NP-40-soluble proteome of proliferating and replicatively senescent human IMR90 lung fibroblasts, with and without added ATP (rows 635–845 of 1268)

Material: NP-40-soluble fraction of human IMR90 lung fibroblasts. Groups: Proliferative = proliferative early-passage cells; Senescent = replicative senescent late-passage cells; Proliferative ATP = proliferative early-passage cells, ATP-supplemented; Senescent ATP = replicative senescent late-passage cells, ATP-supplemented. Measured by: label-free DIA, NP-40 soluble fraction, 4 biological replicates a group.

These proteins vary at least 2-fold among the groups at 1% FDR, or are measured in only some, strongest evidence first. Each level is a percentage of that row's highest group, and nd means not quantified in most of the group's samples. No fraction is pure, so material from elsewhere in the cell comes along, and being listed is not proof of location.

  COMMD6 (COMM domain-containing protein 6) [Proliferative = 23, Senescent = 27, Proliferative ATP = 100, Senescent ATP = 82]
  GALNT3 (Polypeptide N-acetylgalactosaminyltransferase 3) [Proliferative = 90, Senescent = 43, Proliferative ATP = 100, Senescent ATP = 52]
  NDRG1 (Protein NDRG1) [Proliferative = 55, Senescent = 100, Proliferative ATP = 45, Senescent ATP = 85]
  KNSTRN (Small kinetochore-associated protein) [Proliferative = 68, Senescent = 31, Proliferative ATP = 100, Senescent ATP = 33]
  FLRT2 (Leucine-rich repeat transmembrane protein FLRT2) [Proliferative = 88, Senescent = 39, Proliferative ATP = 100, Senescent ATP = 52]
  MOB2 (MOB kinase activator 2) [Proliferative = 88, Senescent = 100, Proliferative ATP = 49, Senescent ATP = 51]
  EXOSC8 (Exosome complex component RRP43) [Proliferative = 100, Senescent = 62, Proliferative ATP = 81, Senescent ATP = 43]
  LRWD1 (Leucine-rich repeat and WD repeat-containing protein 1) [Proliferative = 100, Senescent = 64, Proliferative ATP = 58, Senescent ATP = 39]
  RNASEH2C (Ribonuclease H2 subunit C) [Proliferative = 90, Senescent = 48, Proliferative ATP = 100, Senescent ATP = 54]
  UFM1 (Ubiquitin-fold modifier 1) [Proliferative = 52, Senescent = 43, Proliferative ATP = 100, Senescent ATP = 75]
  TIMM17A (Mitochondrial import inner membrane translocase subunit Tim17-A) [Proliferative = 61, Senescent = 39, Proliferative ATP = 100, Senescent ATP = 71]
  COL1A2 (Collagen alpha-2(I) chain) [Proliferative = 48, Senescent = 64, Proliferative ATP = 100, Senescent ATP = 87]
  NAALADL2 (Inactive N-acetylated-alpha-linked acidic dipeptidase-like protein 2) [Proliferative = 43, Senescent = 76, Proliferative ATP = 52, Senescent ATP = 100]
  HVCN1 (Voltage-gated hydrogen channel 1) [Proliferative = 64, Senescent = 26, Proliferative ATP = 100, Senescent ATP = 34]
  MRPL15 (Large ribosomal subunit protein uL15m) [Proliferative = 100, Senescent = 86, Proliferative ATP = 41, Senescent ATP = 41]
  DNAJC19 (Mitochondrial import inner membrane translocase subunit TIM14) [Proliferative = 50, Senescent = 48, Proliferative ATP = 100, Senescent ATP = 91]
  ATP6V1G1 (V-type proton ATPase subunit G 1) [Proliferative = 47, Senescent = 50, Proliferative ATP = 88, Senescent ATP = 100]
  AZI2 (5-azacytidine-induced protein 2) [Proliferative = 86, Senescent = 100, Proliferative ATP = 47, Senescent ATP = 36]
  BAG2 (BAG family molecular chaperone regulator 2) [Proliferative = 49, Senescent = 60, Proliferative ATP = 63, Senescent ATP = 100]
  BRK1 (Protein BRICK1) [Proliferative = 32, Senescent = 36, Proliferative ATP = 100, Senescent ATP = 54]
  IQGAP1 (Ras GTPase-activating-like protein IQGAP1) [Proliferative = 48, Senescent = 64, Proliferative ATP = 85, Senescent ATP = 100]
  ASS1 (Argininosuccinate synthase) [Proliferative = 49, Senescent = 100, Proliferative ATP = 38, Senescent ATP = 67]
  GLG1 (Golgi apparatus protein 1) [Proliferative = 57, Senescent = 49, Proliferative ATP = 100, Senescent ATP = 85]
  S100A13 (Protein S100-A13) [Proliferative = 40, Senescent = 61, Proliferative ATP = 100, Senescent ATP = 99]
  RFC2 (Replication factor C subunit 2) [Proliferative = 100, Senescent = 51, Proliferative ATP = 70, Senescent ATP = 36]
  CRAT (Carnitine O-acetyltransferase) [Proliferative = 70, Senescent = 100, Proliferative ATP = 46, Senescent ATP = 68]
  TMOD2 (Tropomodulin-2) [Proliferative = 49, Senescent = 76, Proliferative ATP = 73, Senescent ATP = 100]
  SMARCD1 (SWI/SNF-related matrix-associated actin-dependent regulator of chromatin subfamily D member 1) [Proliferative = 100, Senescent = 64, Proliferative ATP = 88, Senescent ATP = 43]
  PPP1R18 (Phostensin) [Proliferative = 48, Senescent = 74, Proliferative ATP = 84, Senescent ATP = 100]
  ARF4 (ADP-ribosylation factor 4) [Proliferative = 100, Senescent = 90, Proliferative ATP = 45, Senescent ATP = 42]
  MYLK (Myosin light chain kinase, smooth muscle) [Proliferative = 47, Senescent = 100, Proliferative ATP = 51, Senescent ATP = 90]
  ALYREF (Aly/REF export factor) [Proliferative = 65, Senescent = 36, Proliferative ATP = 100, Senescent ATP = 57]
  COX6C (Cytochrome c oxidase subunit 6C) [Proliferative = 49, Senescent = 43, Proliferative ATP = 90, Senescent ATP = 100]
  RTF1 (RNA polymerase-associated protein RTF1 homolog) [Proliferative = 64, Senescent = 49, Proliferative ATP = 100, Senescent ATP = 63]
  FITM2 (Acyl-coenzyme A diphosphatase FITM2) [Proliferative = 84, Senescent = 100, Proliferative ATP = 42, Senescent ATP = 70]
  DDX23 (Probable ATP-dependent RNA helicase DDX23) [Proliferative = 100, Senescent = 67, Proliferative ATP = 50, Senescent ATP = 36]
  EED (Polycomb protein EED) [Proliferative = 100, Senescent = 57, Proliferative ATP = 79, Senescent ATP = 45]
  CCDC47 (PAT complex subunit CCDC47) [Proliferative = 90, Senescent = 100, Proliferative ATP = 45, Senescent ATP = 49]
  CMAS (N-acylneuraminate cytidylyltransferase) [Proliferative = 63, Senescent = 100, Proliferative ATP = 44, Senescent ATP = 59]
  FAM107B (Protein FAM107B) [Proliferative = 42, Senescent = 34, Proliferative ATP = 100, Senescent ATP = 67]
  ARMC9 (LisH domain-containing protein ARMC9) [Proliferative = 64, Senescent = 100, Proliferative ATP = 39, Senescent ATP = 62]
  MRPL57 (Large ribosomal subunit protein mL63) [Proliferative = 100, Senescent = 79, Proliferative ATP = 39, Senescent ATP = 40]
  NUSAP1 (Nucleolar and spindle-associated protein 1) [Proliferative = 42, Senescent = 26, Proliferative ATP = 100, Senescent ATP = 36]
  SBNO1 (Protein strawberry notch homolog 1) [Proliferative = 100, Senescent = 75, Proliferative ATP = 64, Senescent ATP = 44]
  POMP (Proteasome maturation protein) [Proliferative = 59, Senescent = 44, Proliferative ATP = 100, Senescent ATP = 85]
  MT-ATP8 (ATP synthase F(0) complex subunit 8) [Proliferative = 29, Senescent = 21, Proliferative ATP = 100, Senescent ATP = 82]
  MRPL27 (Large ribosomal subunit protein bL27m) [Proliferative = 100, Senescent = 67, Proliferative ATP = 39, Senescent ATP = 37]
  BAIAP2L1 (BAR/IMD domain-containing adapter protein 2-like 1) [Proliferative = 40, Senescent = 100, Proliferative ATP = 36, Senescent ATP = 66]
  HMGB1 (High mobility group protein B1) [Proliferative = 78, Senescent = 43, Proliferative ATP = 100, Senescent ATP = 45]
  MRPS21 (Small ribosomal subunit protein bS21m) [Proliferative = 100, Senescent = 98, Proliferative ATP = 50, Senescent ATP = 48]
  BTBD8 (BTB/POZ domain-containing protein 8) [Proliferative = 33, Senescent = 85, Proliferative ATP = 71, Senescent ATP = 100]
  LENG1 (Leukocyte receptor cluster member 1) [Proliferative = 32, Senescent = 44, Proliferative ATP = 100, Senescent ATP = nd]
  FAF2 (FAS-associated factor 2) [Proliferative = 69, Senescent = 100, Proliferative ATP = 43, Senescent ATP = 57]
  SHMT1 (Serine hydroxymethyltransferase, cytosolic) [Proliferative = 100, Senescent = 58, Proliferative ATP = 66, Senescent ATP = 47]
  DNAJC15 (DnaJ homolog subfamily C member 15) [Proliferative = 64, Senescent = 46, Proliferative ATP = 100, Senescent ATP = 66]
  COMT (Catechol O-methyltransferase) [Proliferative = 80, Senescent = 100, Proliferative ATP = 49, Senescent ATP = 54]
  TBCK (TBC domain-containing protein kinase-like protein) [Proliferative = 81, Senescent = 100, Proliferative ATP = 47, Senescent ATP = 55]
  LBR (Delta(14)-sterol reductase LBR) [Proliferative = 80, Senescent = 46, Proliferative ATP = 100, Senescent ATP = 54]
  XPO1 (Exportin-1) [Proliferative = 100, Senescent = 86, Proliferative ATP = 62, Senescent ATP = 46]
  TERF2 (Telomeric repeat-binding factor 2) [Proliferative = 100, Senescent = 92, Proliferative ATP = 39, Senescent ATP = 39]
  TMEM120A (Transmembrane protein 120A) [Proliferative = 54, Senescent = 100, Proliferative ATP = 30, Senescent ATP = 66]
  TBC1D7 (TBC1 domain family member 7) [Proliferative = 64, Senescent = 100, Proliferative ATP = 26, Senescent ATP = 41]
  POLR2G (DNA-directed RNA polymerase II subunit RPB7) [Proliferative = 100, Senescent = 69, Proliferative ATP = 61, Senescent ATP = 48]
  SNRNP70 (U1 small nuclear ribonucleoprotein 70 kDa) [Proliferative = 64, Senescent = 50, Proliferative ATP = 100, Senescent ATP = 76]
  NAB2 (NGFI-A-binding protein 2) [Proliferative = 100, Senescent = 63, Proliferative ATP = 79, Senescent ATP = 42]
  PAPSS1 (Bifunctional 3'-phosphoadenosine 5'-phosphosulfate synthase 1) [Proliferative = 100, Senescent = 86, Proliferative ATP = 61, Senescent ATP = 45]
  DDX21 (Nucleolar RNA helicase 2) [Proliferative = 65, Senescent = 41, Proliferative ATP = 100, Senescent ATP = 79]
  COG6 (Conserved oligomeric Golgi complex subunit 6) [Proliferative = 73, Senescent = 100, Proliferative ATP = 43, Senescent ATP = 52]
  COA6 (Cytochrome c oxidase assembly factor 6 homolog) [Proliferative = 43, Senescent = 43, Proliferative ATP = 98, Senescent ATP = 100]
  PDPR (Pyruvate dehydrogenase phosphatase regulatory subunit, mitochondrial) [Proliferative = 87, Senescent = 100, Proliferative ATP = 47, Senescent ATP = 54]
  GLRX5 (Glutaredoxin-related protein 5, mitochondrial) [Proliferative = 57, Senescent = 49, Proliferative ATP = 100, Senescent ATP = 96]
  TIPIN (TIMELESS-interacting protein) [Proliferative = 70, Senescent = 32, Proliferative ATP = 100, Senescent ATP = 34]
  DEK (Protein DEK) [Proliferative = 100, Senescent = 71, Proliferative ATP = 77, Senescent ATP = 40]
  RHOA (Transforming protein RhoA) [Proliferative = 100, Senescent = 95, Proliferative ATP = 46, Senescent ATP = 48]
  SRP68 (Signal recognition particle subunit SRP68) [Proliferative = 94, Senescent = 100, Proliferative ATP = 47, Senescent ATP = 46]
  SFSWAP (Splicing factor, suppressor of white-apricot homolog) [Proliferative = 62, Senescent = 47, Proliferative ATP = 100, Senescent ATP = 68]
  SAMHD1 (Deoxynucleoside triphosphate triphosphohydrolase SAMHD1) [Proliferative = 100, Senescent = 73, Proliferative ATP = 60, Senescent ATP = 44]
  SRGAP1 (SLIT-ROBO Rho GTPase-activating protein 1) [Proliferative = 89, Senescent = 100, Proliferative ATP = 48, Senescent ATP = 46]
  MACF1 (Microtubule actin crosslinking factor 1) [Proliferative = 69, Senescent = 100, Proliferative ATP = 47, Senescent ATP = 62]
  MARCKSL1 (MARCKS-related protein) [Proliferative = 52, Senescent = 43, Proliferative ATP = 100, Senescent ATP = 54]
  ATXN2L (Ataxin-2-like protein) [Proliferative = 47, Senescent = 54, Proliferative ATP = 100, Senescent ATP = 85]
  HTATIP2 (Protein HTATIP2) [Proliferative = 59, Senescent = 100, Proliferative ATP = 48, Senescent ATP = 80]
  SPECC1 (Cytospin-B) [Proliferative = 46, Senescent = 80, Proliferative ATP = 64, Senescent ATP = 100]
  COLEC12 (Collectin-12) [Proliferative = 100, Senescent = nd, Proliferative ATP = 59, Senescent ATP = 38]
  DNAJC9 (DnaJ homolog subfamily C member 9) [Proliferative = 94, Senescent = 49, Proliferative ATP = 100, Senescent ATP = 50]
  IDH1 (Isocitrate dehydrogenase [NADP] cytoplasmic) [Proliferative = 77, Senescent = 100, Proliferative ATP = 47, Senescent ATP = 57]
  MCEE (Methylmalonyl-CoA epimerase, mitochondrial) [Proliferative = 47, Senescent = 65, Proliferative ATP = 67, Senescent ATP = 100]
  STMN1 (Stathmin) [Proliferative = 72, Senescent = 39, Proliferative ATP = 100, Senescent ATP = 67]
  DBT (Lipoamide acyltransferase component of branched-chain alpha-keto acid dehydrogenase complex, mitochondrial) [Proliferative = 74, Senescent = 100, Proliferative ATP = 47, Senescent ATP = 66]
  RDH14 (Retinol dehydrogenase 14) [Proliferative = 79, Senescent = 100, Proliferative ATP = 48, Senescent ATP = 72]
  ANAPC16 (Anaphase-promoting complex subunit 16) [Proliferative = 62, Senescent = 36, Proliferative ATP = 100, Senescent ATP = 64]
  LMNB1 (Lamin-B1) [Proliferative = 73, Senescent = 38, Proliferative ATP = 100, Senescent ATP = 48]
  HK1 (Hexokinase-1) [Proliferative = 70, Senescent = 100, Proliferative ATP = 42, Senescent ATP = 56]
  LAMTOR3 (Ragulator complex protein LAMTOR3) [Proliferative = 46, Senescent = 56, Proliferative ATP = 75, Senescent ATP = 100]
  TBCA (Tubulin-specific chaperone A) [Proliferative = 62, Senescent = 46, Proliferative ATP = 100, Senescent ATP = 92]
  RAB30 (Ras-related protein Rab-30) [Proliferative = 83, Senescent = 100, Proliferative ATP = 49, Senescent ATP = 52]
  DRAP1 (Dr1-associated corepressor) [Proliferative = 69, Senescent = 46, Proliferative ATP = 100, Senescent ATP = 72]
  NSRP1 (Nuclear speckle splicing regulatory protein 1) [Proliferative = 47, Senescent = 43, Proliferative ATP = 100, Senescent ATP = 67]
  OXCT1 (Succinyl-CoA:3-ketoacid coenzyme A transferase 1, mitochondrial) [Proliferative = 77, Senescent = 100, Proliferative ATP = 43, Senescent ATP = 45]
  RIOK2 (Serine/threonine-protein kinase RIO2) [Proliferative = 100, Senescent = 79, Proliferative ATP = 71, Senescent ATP = 46]
  DCLK2 (Serine/threonine-protein kinase DCLK2) [Proliferative = 76, Senescent = 41, Proliferative ATP = 100, Senescent ATP = 29]
  STAG2 (Cohesin subunit SA-2) [Proliferative = 100, Senescent = 66, Proliferative ATP = 64, Senescent ATP = 46]
  SMARCA4 (SWI/SNF-related matrix-associated actin-dependent regulator of chromatin subfamily A member 4) [Proliferative = 100, Senescent = 72, Proliferative ATP = 60, Senescent ATP = 38]
  LZIC (Protein LZIC) [Proliferative = 60, Senescent = 47, Proliferative ATP = 100, Senescent ATP = 87]
  LAPTM4B (Lysosomal-associated transmembrane protein 4B) [Proliferative = 89, Senescent = 39, Proliferative ATP = 100, Senescent ATP = 52]
  GPALPP1 (GPALPP motifs-containing protein 1) [Proliferative = 49, Senescent = 43, Proliferative ATP = 100, Senescent ATP = 54]
  MAFF (Transcription factor MafF) [Proliferative = 89, Senescent = 44, Proliferative ATP = 100, Senescent ATP = 65]
  OGT (UDP-N-acetylglucosamine--peptide N-acetylglucosaminyltransferase 110 kDa subunit) [Proliferative = 100, Senescent = 71, Proliferative ATP = 65, Senescent ATP = 45]
  ALDH6A1 (Methylmalonate-semialdehyde/malonate-semialdehyde dehydrogenase [acylating], mitochondrial) [Proliferative = 60, Senescent = 100, Proliferative ATP = 49, Senescent ATP = 78]
  PTMA (Prothymosin alpha) [Proliferative = 69, Senescent = 44, Proliferative ATP = 100, Senescent ATP = 31]
  PCYT2 (Ethanolamine-phosphate cytidylyltransferase) [Proliferative = 84, Senescent = 100, Proliferative ATP = 49, Senescent ATP = 52]
  OLFML3 (Olfactomedin-like protein 3) [Proliferative = 76, Senescent = 46, Proliferative ATP = 100, Senescent ATP = 54]
  POLR1E (DNA-directed RNA polymerase I subunit RPA49) [Proliferative = 100, Senescent = 91, Proliferative ATP = 42, Senescent ATP = nd]
  ZFR (Zinc finger RNA-binding protein) [Proliferative = 99, Senescent = 100, Proliferative ATP = 53, Senescent ATP = 47]
  SCFD2 (Sec1 family domain-containing protein 2) [Proliferative = 80, Senescent = 100, Proliferative ATP = 48, Senescent ATP = 59]
  RPL10 (Ribosomal protein L10) [Proliferative = 100, Senescent = 94, Proliferative ATP = 47, Senescent ATP = 51]
  TFAP4 (Transcription factor AP-4) [Proliferative = 74, Senescent = 39, Proliferative ATP = 100, Senescent ATP = 41]
  MAP1A (Microtubule associated protein 1A) [Proliferative = 48, Senescent = 100, Proliferative ATP = 50, Senescent ATP = 81]
  FAM98C (Protein FAM98C) [Proliferative = 29, Senescent = 100, Proliferative ATP = nd, Senescent ATP = nd]
  KCNMA1 (Calcium-activated potassium channel subunit alpha-1) [Proliferative = 49, Senescent = 80, Proliferative ATP = 52, Senescent ATP = 100]
  TP53I11 (Tumor protein p53-inducible protein 11) [Proliferative = 87, Senescent = 40, Proliferative ATP = 100, Senescent ATP = 58]
  HMGN4 (High mobility group nucleosome-binding domain-containing protein 4) [Proliferative = 33, Senescent = 59, Proliferative ATP = 100, Senescent ATP = 92]
  CTSB (Cathepsin B) [Proliferative = 49, Senescent = 90, Proliferative ATP = 47, Senescent ATP = 100]
  SERBP1 (SERPINE1 mRNA-binding protein 1) [Proliferative = 45, Senescent = 56, Proliferative ATP = 100, Senescent ATP = 72]
  RGS10 (Regulator of G-protein signaling 10) [Proliferative = 69, Senescent = 48, Proliferative ATP = 100, Senescent ATP = 85]
  PSIP1 (PC4 and SFRS1-interacting protein) [Proliferative = 100, Senescent = 60, Proliferative ATP = 75, Senescent ATP = 41]
  ARMC10 (Armadillo repeat-containing protein 10) [Proliferative = 75, Senescent = 100, Proliferative ATP = 41, Senescent ATP = 52]
  RAE1 (mRNA export factor RAE1) [Proliferative = 100, Senescent = 82, Proliferative ATP = 53, Senescent ATP = 49]
  ALG11 (GDP-Man:Man(3)GlcNAc(2)-PP-Dol alpha-1,2-mannosyltransferase) [Proliferative = 77, Senescent = 100, Proliferative ATP = 43, Senescent ATP = 55]
  TOMM22 (Mitochondrial import receptor subunit TOM22 homolog) [Proliferative = 55, Senescent = 35, Proliferative ATP = 100, Senescent ATP = 80]
  GNG2 (Guanine nucleotide-binding protein subunit gamma) [Proliferative = 38, Senescent = 43, Proliferative ATP = 100, Senescent ATP = 83]
  NDUFB11 (NADH dehydrogenase [ubiquinone] 1 beta subcomplex subunit 11, mitochondrial) [Proliferative = 44, Senescent = 47, Proliferative ATP = 81, Senescent ATP = 100]
  SLC1A4 (Neutral amino acid transporter A) [Proliferative = 92, Senescent = 44, Proliferative ATP = 100, Senescent ATP = 56]
  ETFA (Electron transfer flavoprotein subunit alpha, mitochondrial) [Proliferative = 71, Senescent = 100, Proliferative ATP = 50, Senescent ATP = 75]
  HSPA4L (Heat shock 70 kDa protein 4L) [Proliferative = 50, Senescent = 83, Proliferative ATP = 56, Senescent ATP = 100]
  FIP1L1 (Pre-mRNA 3'-end-processing factor FIP1) [Proliferative = 56, Senescent = 50, Proliferative ATP = 100, Senescent ATP = 88]
  POLE4 (DNA polymerase epsilon subunit 4) [Proliferative = 42, Senescent = 38, Proliferative ATP = 100, Senescent ATP = 55]
  UFSP2 (Ufm1-specific protease 2) [Proliferative = 79, Senescent = 100, Proliferative ATP = 41, Senescent ATP = 40]
  LIG1 (DNA ligase 1) [Proliferative = 100, Senescent = 53, Proliferative ATP = 93, Senescent ATP = 49]
  CHCHD4 (Mitochondrial intermembrane space import and assembly protein 40) [Proliferative = 46, Senescent = 51, Proliferative ATP = 83, Senescent ATP = 100]
  PRKG1 (cGMP-dependent protein kinase 1) [Proliferative = 62, Senescent = 100, Proliferative ATP = 48, Senescent ATP = 73]
  GMPPB (Mannose-1-phosphate guanylyltransferase catalytic subunit beta) [Proliferative = 100, Senescent = 90, Proliferative ATP = 60, Senescent ATP = 50]
  MCRIP1 (HCG1818442, isoform CRA_a) [Proliferative = 36, Senescent = 36, Proliferative ATP = 100, Senescent ATP = 49]
  YY1 (Transcriptional repressor protein YY1) [Proliferative = 100, Senescent = 61, Proliferative ATP = 79, Senescent ATP = 41]
  COG1 (Conserved oligomeric Golgi complex subunit 1) [Proliferative = 79, Senescent = 100, Proliferative ATP = 42, Senescent ATP = 55]
  MORF4L2 (Mortality factor 4-like protein 2) [Proliferative = 65, Senescent = 49, Proliferative ATP = 100, Senescent ATP = 58]
  CERS1 (Ceramide synthase 1) [Proliferative = 34, Senescent = 66, Proliferative ATP = nd, Senescent ATP = 100]
  CARHSP1 (Calcium-regulated heat-stable protein 1) [Proliferative = 74, Senescent = 49, Proliferative ATP = 100, Senescent ATP = 66]
  GM2A (Ganglioside GM2 activator) [Proliferative = 50, Senescent = 65, Proliferative ATP = 65, Senescent ATP = 100]
  ARF3 (ADP-ribosylation factor 3) [Proliferative = 74, Senescent = 38, Proliferative ATP = 100, Senescent ATP = 46]
  ESS2 (Splicing factor ESS-2 homolog) [Proliferative = 61, Senescent = 42, Proliferative ATP = 100, Senescent ATP = 81]
  FDFT1 (Squalene synthase) [Proliferative = 100, Senescent = 68, Proliferative ATP = 72, Senescent ATP = 47]
  RPS14 (Small ribosomal subunit protein uS11) [Proliferative = 46, Senescent = 45, Proliferative ATP = 100, Senescent ATP = 89]
  PPP2R5A (Serine/threonine-protein phosphatase 2A 56 kDa regulatory subunit alpha isoform) [Proliferative = 78, Senescent = 100, Proliferative ATP = 46, Senescent ATP = 64]
  SRM (Spermidine synthase) [Proliferative = 100, Senescent = 95, Proliferative ATP = 53, Senescent ATP = 46]
  SEMA4C (Semaphorin-4C) [Proliferative = 73, Senescent = 44, Proliferative ATP = 100, Senescent ATP = 60]
  SEMA3C (Semaphorin-3C) [Proliferative = 45, Senescent = 74, Proliferative ATP = 55, Senescent ATP = 100]
  ANXA4 (Annexin A4) [Proliferative = 56, Senescent = 100, Proliferative ATP = 46, Senescent ATP = 93]
  RAD18 (E3 ubiquitin-protein ligase RAD18) [Proliferative = 100, Senescent = 46, Proliferative ATP = 89, Senescent ATP = nd]
  ZWILCH (Protein zwilch homolog) [Proliferative = 100, Senescent = 49, Proliferative ATP = 96, Senescent ATP = 54]
  LONP2 (Lon protease homolog 2, peroxisomal) [Proliferative = 44, Senescent = 52, Proliferative ATP = 94, Senescent ATP = 100]
  JUND (Transcription factor JunD) [Proliferative = 71, Senescent = 49, Proliferative ATP = 100, Senescent ATP = 56]
  RPA1 (Replication protein A 70 kDa DNA-binding subunit) [Proliferative = 100, Senescent = 70, Proliferative ATP = 72, Senescent ATP = 46]
  MID1IP1 (Mid1-interacting protein 1) [Proliferative = 63, Senescent = 37, Proliferative ATP = 100, Senescent ATP = 55]
  ATP2A2 (Sarcoplasmic/endoplasmic reticulum calcium ATPase 2) [Proliferative = 78, Senescent = 100, Proliferative ATP = 46, Senescent ATP = 52]
  BNIP3 (BCL2/adenovirus E1B 19 kDa protein-interacting protein 3) [Proliferative = 41, Senescent = 78, Proliferative ATP = 54, Senescent ATP = 100]
  EPB41L3 (Band 4.1-like protein 3) [Proliferative = 73, Senescent = 100, Proliferative ATP = 49, Senescent ATP = 63]
  OSBPL3 (Oxysterol-binding protein-related protein 3) [Proliferative = 74, Senescent = 100, Proliferative ATP = 43, Senescent ATP = 51]
  MKI67 (Proliferation marker protein Ki-67) [Proliferative = 39, Senescent = 36, Proliferative ATP = 100, Senescent ATP = 48]
  LPIN3 (Phosphatidate phosphatase LPIN3) [Proliferative = 49, Senescent = 100, Proliferative ATP = 41, Senescent ATP = 87]
  CYB5R3 (NADH-cytochrome b5 reductase 3) [Proliferative = 73, Senescent = 100, Proliferative ATP = 45, Senescent ATP = 71]
  PTPN1 (Tyrosine-protein phosphatase non-receptor type 1) [Proliferative = 66, Senescent = 100, Proliferative ATP = 49, Senescent ATP = 67]
  DPYD (Dihydropyrimidine dehydrogenase [NADP(+)]) [Proliferative = 40, Senescent = 69, Proliferative ATP = 33, Senescent ATP = 100]
  PAXBP1 (PAX3- and PAX7-binding protein 1) [Proliferative = 44, Senescent = 41, Proliferative ATP = 100, Senescent ATP = 78]
  MARCKS (Myristoylated alanine-rich C-kinase substrate) [Proliferative = 73, Senescent = 49, Proliferative ATP = 100, Senescent ATP = 64]
  RIOK1 (Serine/threonine-protein kinase RIO1) [Proliferative = 71, Senescent = 43, Proliferative ATP = 100, Senescent ATP = 81]
  C9orf78 (Splicing factor C9orf78) [Proliferative = 75, Senescent = 50, Proliferative ATP = 100, Senescent ATP = 56]
  GEMIN7 (Gem-associated protein 7) [Proliferative = 48, Senescent = 43, Proliferative ATP = 85, Senescent ATP = 100]
  FOXP1 (Forkhead box protein P1) [Proliferative = 100, Senescent = 59, Proliferative ATP = 94, Senescent ATP = 43]
  TPCN1 (Two pore channel protein 1) [Proliferative = 46, Senescent = 77, Proliferative ATP = 57, Senescent ATP = 100]
  SNRPC (U1 small nuclear ribonucleoprotein C) [Proliferative = 63, Senescent = 42, Proliferative ATP = 100, Senescent ATP = 82]
  CORO1C (Coronin-1C) [Proliferative = 93, Senescent = 100, Proliferative ATP = 60, Senescent ATP = 46]
  MORC3 (MORC family CW-type zinc finger protein 3) [Proliferative = 100, Senescent = 62, Proliferative ATP = 74, Senescent ATP = 45]
  CD59 (CD59 glycoprotein) [Proliferative = 57, Senescent = 45, Proliferative ATP = 100, Senescent ATP = 86]
  GRB10 (Growth factor receptor-bound protein 10) [Proliferative = 100, Senescent = nd, Proliferative ATP = 55, Senescent ATP = 25]
  NELFB (Negative elongation factor B) [Proliferative = 100, Senescent = 82, Proliferative ATP = 73, Senescent ATP = 48]
  PRPF31 (U4/U6 small nuclear ribonucleoprotein Prp31) [Proliferative = 100, Senescent = 89, Proliferative ATP = 65, Senescent ATP = 46]
  PDF (Peptide deformylase, mitochondrial) [Proliferative = 100, Senescent = 83, Proliferative ATP = 51, Senescent ATP = 48]
  WDR62 (WD repeat-containing protein 62) [Proliferative = 100, Senescent = 38, Proliferative ATP = 92, Senescent ATP = 45]
  SIRT1 (NAD-dependent protein deacetylase sirtuin-1) [Proliferative = 100, Senescent = 54, Proliferative ATP = 93, Senescent ATP = 45]
  NOPCHAP1 (NOP protein chaperone 1) [Proliferative = 49, Senescent = 26, Proliferative ATP = 100, Senescent ATP = 63]
  MAX (Protein max) [Proliferative = 34, Senescent = 42, Proliferative ATP = 100, Senescent ATP = 70]
  PAG1 (Phosphoprotein associated with glycosphingolipid-enriched microdomains 1) [Proliferative = 43, Senescent = 75, Proliferative ATP = 51, Senescent ATP = 100]
  ALDH3B1 (Aldehyde dehydrogenase family 3 member B1) [Proliferative = 47, Senescent = 100, Proliferative ATP = 34, Senescent ATP = 81]
  MRPL58 (Large ribosomal subunit protein mL62) [Proliferative = 100, Senescent = 73, Proliferative ATP = 45, Senescent ATP = 40]
  MLLT11 (Protein AF1q) [Proliferative = 62, Senescent = 42, Proliferative ATP = 100, Senescent ATP = 60]
  SLC17A5 (Sialin) [Proliferative = 43, Senescent = 80, Proliferative ATP = 51, Senescent ATP = 100]
  ABHD4 ((Lyso)-N-acylphosphatidylethanolamine lipase) [Proliferative = 74, Senescent = 100, Proliferative ATP = 33, Senescent ATP = 45]
  NSMCE2 (E3 SUMO-protein ligase NSE2) [Proliferative = 98, Senescent = 39, Proliferative ATP = 100, Senescent ATP = 57]
  CASC3 (Protein CASC3) [Proliferative = 50, Senescent = 43, Proliferative ATP = 100, Senescent ATP = 68]
  NUP155 (Nuclear pore complex protein Nup155) [Proliferative = 100, Senescent = 87, Proliferative ATP = 62, Senescent ATP = 45]
  CTSA (Lysosomal protective protein) [Proliferative = 49, Senescent = 75, Proliferative ATP = 53, Senescent ATP = 100]
  PINX1 (PIN2/TERF1-interacting telomerase inhibitor 1) [Proliferative = 34, Senescent = 41, Proliferative ATP = 100, Senescent ATP = 68]
  RND3 (Rho-related GTP-binding protein RhoE) [Proliferative = 87, Senescent = 100, Proliferative ATP = 44, Senescent ATP = 59]
  TIMM9 (Mitochondrial import inner membrane translocase subunit Tim9) [Proliferative = 50, Senescent = 48, Proliferative ATP = 100, Senescent ATP = 91]
  WDR41 (WD repeat-containing protein 41) [Proliferative = 73, Senescent = 100, Proliferative ATP = 48, Senescent ATP = 32]
  DUSP12 (Dual specificity protein phosphatase 12) [Proliferative = 100, Senescent = 81, Proliferative ATP = 61, Senescent ATP = 49]
  C5orf24 (UPF0461 protein C5orf24) [Proliferative = 84, Senescent = 46, Proliferative ATP = 100, Senescent ATP = 62]
  CCN1 (CCN family member 1) [Proliferative = 73, Senescent = 45, Proliferative ATP = 100, Senescent ATP = 58]
  FOSL2 (Fos-related antigen 2) [Proliferative = 75, Senescent = 45, Proliferative ATP = 100, Senescent ATP = 44]
  CCDC80 (Coiled-coil domain-containing protein 80) [Proliferative = 47, Senescent = 64, Proliferative ATP = 76, Senescent ATP = 100]